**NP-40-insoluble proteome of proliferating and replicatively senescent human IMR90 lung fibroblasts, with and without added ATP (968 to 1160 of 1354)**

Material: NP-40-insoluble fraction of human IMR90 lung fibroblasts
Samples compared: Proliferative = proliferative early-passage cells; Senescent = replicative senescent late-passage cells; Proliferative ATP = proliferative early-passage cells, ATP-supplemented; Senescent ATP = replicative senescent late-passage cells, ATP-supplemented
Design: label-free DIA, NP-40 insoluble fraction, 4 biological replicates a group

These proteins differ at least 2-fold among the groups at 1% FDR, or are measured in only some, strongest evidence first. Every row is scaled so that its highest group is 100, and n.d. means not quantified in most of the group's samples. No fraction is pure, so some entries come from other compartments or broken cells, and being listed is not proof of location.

gene_name,protein_id,protein,Proliferative,Senescent,Proliferative ATP,Senescent ATP
VPS72,Q15906,Vacuolar protein sorting-associated protein 72 homolog,100,71,61,34
DHTKD1,Q96HY7,2-oxoadipate dehydrogenase complex component E1,41,59,70,100
SRM,P19623,Spermidine synthase,44,49,95,100
PPIC,P45877,Peptidyl-prolyl cis-trans isomerase C,45,100,48,97
CAPG,P40121,Macrophage-capping protein,43,49,78,100
ECI1,P42126,"Enoyl-CoA delta isomerase 1, mitochondrial",44,100,47,92
WAC,Q9BTA9,WW domain-containing adapter protein with coiled-coil,71,44,100,67
SLIT2,O94813,Slit homolog 2 protein,100,95,47,46
EMC7,Q9NPA0,Endoplasmic reticulum membrane protein complex subunit 7,78,100,43,58
CENPF,P49454,Centromere protein F,100,63,58,44
SLC1A5,Q15758,Neutral amino acid transporter B(0),100,71,46,39
CBX2,Q14781,Chromobox protein homolog 2,100,n.d.,92,29
OVCA2,Q8WZ82,Esterase OVCA2,43,46,89,100
MRPL20,Q9BYC9,Large ribosomal subunit protein bL20m,46,72,85,100
IDI1,Q13907,Isopentenyl-diphosphate Delta-isomerase 1,55,49,100,86
PSME2,Q9UL46,Proteasome activator complex subunit 2,43,71,65,100
SMARCD3,Q6STE5,SWI/SNF-related matrix-associated actin-dependent regulator of chromatin subfamily D member 3,85,49,100,59
LIN54,Q6MZP7,Protein lin-54 homolog,91,48,100,54
MRPL47,Q9HD33,Large ribosomal subunit protein uL29m,43,59,81,100
GLB1,P16278,Beta-galactosidase,55,100,49,91
DNAJC9,Q8WXX5,DnaJ homolog subfamily C member 9,100,59,76,47
SLC25A19,Q9HC21,Mitochondrial thiamine pyrophosphate carrier,68,100,43,56
CNPY2,Q9Y2B0,Protein canopy homolog 2,71,100,37,59
SLC4A1AP,Q9BWU0,Kanadaptin,74,49,100,69
SLC25A38,Q96DW6,Mitochondrial glycine transporter,51,100,31,75
SLC25A11,Q02978,Mitochondrial 2-oxoglutarate/malate carrier protein,81,100,39,56
APOOL,Q6UXV4,MICOS complex subunit MIC27,70,100,39,63
NDUFA7,O95182,NADH dehydrogenase [ubiquinone] 1 alpha subcomplex subunit 7,34,100,31,55
MOXD1,Q6UVY6,DBH-like monooxygenase protein 1,66,100,47,73
PLPBP,O94903,Pyridoxal phosphate homeostasis protein,44,56,100,98
PLCB4,Q15147,"1-phosphatidylinositol 4,5-bisphosphate phosphodiesterase beta-4",56,100,48,96
SYPL1,Q16563,Synaptophysin-like protein 1,94,100,32,58
MECR,Q9BV79,"Enoyl-[acyl-carrier-protein] reductase, mitochondrial",42,50,68,100
DNAJC30,Q96LL9,"DnaJ homolog subfamily C member 30, mitochondrial",67,100,50,63
GAS2L3,Q86XJ1,GAS2-like protein 3,100,51,78,39
AASDHPPT,Q9NRN7,L-aminoadipate-semialdehyde dehydrogenase-phosphopantetheinyl transferase,44,56,70,100
YLPM1,P49750,YLP motif-containing protein 1,100,76,54,40
SKA1,Q96BD8,SKA complex subunit 1,90,56,100,41
ERP29,P30040,Endoplasmic reticulum resident protein 29,83,100,38,60
BAX,Q07812,Apoptosis regulator BAX,42,79,84,100
GLRX5,Q86SX6,"Glutaredoxin-related protein 5, mitochondrial",42,90,80,100
UGCG,Q16739,Ceramide glucosyltransferase,100,56,86,46
P4HA2,O15460,Prolyl 4-hydroxylase subunit alpha-2,49,88,60,100
CD2AP,Q9Y5K6,CD2-associated protein,49,69,72,100
GPX3,P22352,Glutathione peroxidase 3,48,93,45,100
ANXA6,A0A0S2Z377,Annexin,32,66,69,100
API5,Q9BZZ5,Apoptosis inhibitor 5,69,49,100,79
VKORC1L1,A0A3B3ISV4,vitamin-K-epoxide reductase (warfarin-sensitive),83,100,36,63
BRIP1,Q9BX63,Fanconi anemia group J protein,92,n.d.,100,34
SLC9A6,Q92581,Sodium/hydrogen exchanger 6,76,100,30,43
PRNP,P04156,Major prion protein,70,100,46,62
SLC7A11,Q9UPY5,Cystine/glutamate transporter,100,63,64,44
H1-4,P10412,Histone H1.4,100,50,89,36
RPA2,P15927,Replication protein A 32 kDa subunit,100,75,63,46
TRPA1,O75762,Transient receptor potential cation channel subfamily A member 1,46,100,44,93
AASS,Q9UDR5,"Alpha-aminoadipic semialdehyde synthase, mitochondrial",47,67,86,100
GALNT3,Q14435,Polypeptide N-acetylgalactosaminyltransferase 3,100,60,79,44
LAMA1,P25391,Laminin subunit alpha-1,68,100,46,88
PSRC1,Q6PGN9,Proline/serine-rich coiled-coil protein 1,83,51,100,49
PDLIM4,P50479,PDZ and LIM domain protein 4,67,100,48,68
RAB3B,P20337,Ras-related protein Rab-3B,49,70,100,98
PHB2,Q99623,Prohibitin-2,82,100,37,58
HSPA4L,O95757,Heat shock 70 kDa protein 4L,40,83,45,100
DRAP1,Q14919,Dr1-associated corepressor,47,41,100,86
WLS,Q5T9L3,Protein wntless homolog,70,100,50,68
IMPACT,Q9P2X3,Protein IMPACT,44,54,81,100
MT-ATP6,P00846,ATP synthase F(0) complex subunit a,72,100,37,71
HLA-B,P01889,"HLA class I histocompatibility antigen, B alpha chain",64,100,43,59
TMEM53,Q6P2H8,Transmembrane protein 53,55,100,48,92
SIRT3,Q9NTG7,"NAD-dependent protein deacetylase sirtuin-3, mitochondrial",54,100,45,91
FOXP4,Q8IVH2,Forkhead box protein P4,69,46,100,60
BCCIP,Q9P287,BRCA2 and CDKN1A-interacting protein,75,50,100,73
PRKACB,P22694,cAMP-dependent protein kinase catalytic subunit beta,48,65,71,100
MORF4L2,Q15014,Mortality factor 4-like protein 2,100,75,46,47
SLC33A1,O00400,Acetyl-coenzyme A transporter 1,80,100,40,59
NASP,P49321,Nuclear autoantigenic sperm protein,71,45,100,69
PDLIM1,O00151,PDZ and LIM domain protein 1,75,100,50,72
PLSCR3,Q9NRY6,Phospholipid scramblase 3,53,100,30,77
YY1,P25490,Transcriptional repressor protein YY1,74,39,100,53
GAPDH,P04406,Glyceraldehyde-3-phosphate dehydrogenase,43,43,95,100
RDX,P35241,Radixin,75,100,43,72
SMARCA4,P51532,SWI/SNF-related matrix-associated actin-dependent regulator of chromatin subfamily A member 4,70,48,100,74
PANK2,Q9BZ23,"Pantothenate kinase 2, mitochondrial",49,43,100,97
PRKAR1A,P10644,cAMP-dependent protein kinase type I-alpha regulatory subunit,48,50,94,100
COX5B,P10606,"Cytochrome c oxidase subunit 5B, mitochondrial",51,100,31,68
ABCB10,Q9NRK6,"ATP-binding cassette sub-family B member 10, mitochondrial",83,100,38,57
CRIM1,Q9NZV1,Cysteine-rich motor neuron 1 protein,96,60,100,49
ARRDC3,Q96B67,Arrestin domain-containing protein 3,100,55,80,45
IMPA1,P29218,Inositol monophosphatase 1,37,68,81,100
CDH13,P55290,Cadherin-13,60,100,33,56
SEC61A2,Q9H9S3,Protein transport protein Sec61 subunit alpha isoform 2,64,100,n.d.,29
SEL1L3,Q68CR1,Protein sel-1 homolog 3,92,54,100,30
SEC14L2,O76054,SEC14-like protein 2,43,45,80,100
STAMBPL1,Q96FJ0,AMSH-like protease,49,63,100,94
NFATC2IP,Q8NCF5,NFATC2-interacting protein,94,40,100,48
SLC35B1,P78383,Solute carrier family 35 member B1,88,100,64,48
GTF2IRD1,Q9UHL9,General transcription factor II-I repeat domain-containing protein 1,100,46,88,71
MRPS6,P82932,Small ribosomal subunit protein bS6m,45,72,68,100
GPAT3,Q53EU6,Glycerol-3-phosphate acyltransferase 3,n.d.,92,38,100
E9PSI1,E9PSI1,Transmembrane 9 superfamily member,77,100,48,64
DSN1,Q9H410,Kinetochore-associated protein DSN1 homolog,86,42,100,50
FH,P07954,"Fumarate hydratase, mitochondrial",48,100,52,88
TMOD3,Q9NYL9,Tropomodulin-3,100,89,48,51
EMC4,Q5J8M3,ER membrane protein complex subunit 4,78,100,42,61
PEBP1,P30086,Phosphatidylethanolamine-binding protein 1,45,78,82,100
TMEM245,Q9H330,Transmembrane protein 245,85,100,34,62
GNS,P15586,N-acetylglucosamine-6-sulfatase,71,100,48,70
OCIAD1,Q9NX40,OCIA domain-containing protein 1,74,100,42,66
METTL1,Q9UBP6,tRNA (guanine-N(7)-)-methyltransferase,44,35,100,81
EXTL3,O43909,Exostosin-like 3,100,79,65,49
CDCP1,Q9H5V8,CUB domain-containing protein 1,61,100,48,73
SEMA4C,Q9C0C4,Semaphorin-4C,100,68,64,45
LAMTOR2,Q9Y2Q5,Ragulator complex protein LAMTOR2,47,100,58,87
SELENOF,O60613,Selenoprotein F,47,100,64,98
SERPINB2,P05120,Plasminogen activator inhibitor 2,40,76,59,100
UBL4A,P11441,Ubiquitin-like protein 4A,49,59,95,100
UBE2T,Q9NPD8,Ubiquitin-conjugating enzyme E2 T,67,42,100,41
RCN3,Q96D15,Reticulocalbin-3,49,89,69,100
SMARCD1,Q96GM5,SWI/SNF-related matrix-associated actin-dependent regulator of chromatin subfamily D member 1,96,49,100,58
LAMTOR5,O43504,Ragulator complex protein LAMTOR5,32,100,61,75
TMEM179B,Q7Z7N9,Transmembrane protein 179B,n.d.,100,n.d.,33
RAP1A,P62834,Ras-related protein Rap-1A,42,66,72,100
XXYLT1,Q8NBI6,Xyloside xylosyltransferase 1,80,100,44,52
SDR39U1,Q9NRG7,Epimerase family protein SDR39U1,31,76,53,100
PLBD2,Q8NHP8,Putative phospholipase B-like 2,61,100,46,69
PIGG,Q5H8A4,"GPI ethanolamine phosphate transferase 2, catalytic subunit",83,100,50,60
MT-ND2,P03891,NADH-ubiquinone oxidoreductase chain 2,69,100,42,67
GOLM1,Q8NBJ4,Golgi membrane protein 1,100,63,53,42
PRSS23,O95084,Serine protease 23,59,100,45,72
ALG6,Q9Y672,"Dolichyl pyrophosphate Man9GlcNAc2 alpha-1,3-glucosyltransferase",64,100,31,61
TMEM192,Q8IY95,Transmembrane protein 192,75,100,45,58
MRPL27,Q9P0M9,Large ribosomal subunit protein bL27m,40,63,89,100
ATP5F1C,P36542,"ATP synthase F(1) complex subunit gamma, mitochondrial",73,100,40,70
PROS1,A0A0S2Z4L3,Vitamin K-dependent protein S,16,100,n.d.,n.d.
HPCAL1,P37235,Hippocalcin-like protein 1,44,100,40,97
MYG1,Q9HB07,MYG1 exonuclease,47,54,93,100
MGMT,P16455,Methylated-DNA--protein-cysteine methyltransferase,64,49,100,69
SARDH,Q9UL12,"Sarcosine dehydrogenase, mitochondrial",48,53,57,100
BCAT2,O15382,"Branched-chain-amino-acid aminotransferase, mitochondrial",n.d.,100,37,98
GINS3,Q9BRX5,DNA replication complex GINS protein PSF3,46,n.d.,100,41
TULP3,O75386,Tubby-related protein 3,71,100,42,52
ACOT13,Q9NPJ3,Acyl-coenzyme A thioesterase 13,45,82,83,100
ZNF827,Q17R98,Zinc finger protein 827,100,55,89,38
FUS,P35637,RNA-binding protein FUS,100,70,56,44
ITGB5,P18084,Integrin beta-5,82,100,45,49
GRN,P28799,Progranulin,74,100,47,66
MRPL40,Q9NQ50,Large ribosomal subunit protein mL40,72,100,43,61
PODXL,O00592,Podocalyxin,80,100,43,66
ZNF292,O60281,Zinc finger protein 292,100,53,90,48
SLC39A14,Q15043,Metal cation symporter ZIP14,100,74,64,48
RAB6A,P20340,Ras-related protein Rab-6A,69,100,44,66
ARL1,P40616,ADP-ribosylation factor-like protein 1,49,59,82,100
LIN9,Q5TKA1,Protein lin-9 homolog,100,36,98,50
MINPP1,Q9UNW1,Multiple inositol polyphosphate phosphatase 1,47,89,55,100
RALB,P11234,Ras-related protein Ral-B,84,100,48,73
CCNK,O75909,Cyclin-K,44,54,100,99
STX7,O15400,Syntaxin-7,80,100,46,76
SCO2,O43819,"Protein SCO2 homolog, mitochondrial",72,100,49,77
ATP5PD,O75947,"ATP synthase peripheral stalk subunit d, mitochondrial",65,100,32,75
SFXN1,Q9H9B4,Sideroflexin-1,87,100,36,57
SLC1A4,P43007,Neutral amino acid transporter A,100,59,45,36
NDST1,P52848,Bifunctional heparan sulfate N-deacetylase/N-sulfotransferase 1,71,100,45,53
MBIP,Q9NS73,MAP3K12-binding inhibitory protein 1,100,87,n.d.,48
ALYREF,Q86V81,THO complex subunit 4,100,77,53,40
LRRFIP2,Q9Y608,Leucine-rich repeat flightless-interacting protein 2,72,100,49,64
RAC1,P63000,Ras-related C3 botulinum toxin substrate 1,50,62,95,100
APMAP,Q9HDC9,Adipocyte plasma membrane-associated protein,79,100,45,69
ABHD4,Q8TB40,(Lyso)-N-acylphosphatidylethanolamine lipase,37,43,47,100
MDH2,P40926,"Malate dehydrogenase, mitochondrial",44,85,65,100
PYROXD2,Q8N2H3,Pyridine nucleotide-disulfide oxidoreductase domain-containing protein 2,49,100,54,97
TIMMDC1,Q9NPL8,"Complex I assembly factor TIMMDC1, mitochondrial",87,100,46,55
PHB1,P35232,Prohibitin 1,86,100,39,58
TIMP2,P16035,Metalloproteinase inhibitor 2,56,100,41,73
IFNGR1,P15260,Interferon gamma receptor 1,100,56,84,48
MED30,Q96HR3,Mediator of RNA polymerase II transcription subunit 30,46,52,100,65
HSPA2,P54652,Heat shock-related 70 kDa protein 2,79,100,50,70
LTBP1,Q14766,Latent-transforming growth factor beta-binding protein 1,42,100,37,78
FAM162A,Q96A26,Protein FAM162A,43,100,34,83
NPEPL1,Q8NDH3,Probable aminopeptidase NPEPL1,47,78,55,100
PQBP1,O60828,Polyglutamine-binding protein 1,100,84,63,48
SLC35F6,Q8N357,Solute carrier family 35 member F6,69,100,37,62
PPM1B,O75688,Protein phosphatase 1B,47,43,94,100
SRP9,P49458,Signal recognition particle 9 kDa protein,96,100,55,45
CALR,P27797,Calreticulin,60,100,49,82
LIN7C,Q9NUP9,Protein lin-7 homolog C,37,72,77,100
BNIP3L,O60238,BCL2/adenovirus E1B 19 kDa protein-interacting protein 3-like,62,100,41,68
CYB5R3,P00387,NADH-cytochrome b5 reductase 3,49,71,75,100
RSF1,Q96T23,Remodeling and spacing factor 1,100,88,74,49
ENPP1,P22413,Ectonucleotide pyrophosphatase/phosphodiesterase family member 1,100,51,57,36
NMNAT1,Q9HAN9,Nicotinamide/nicotinic acid mononucleotide adenylyltransferase 1,56,100,35,43
DDX19B,Q9UMR2,ATP-dependent RNA helicase DDX19B,100,47,96,67
DDX60L,Q5H9U9,Probable ATP-dependent RNA helicase DDX60-like,100,98,48,55
CD276,Q5ZPR3,CD276 antigen,93,100,36,46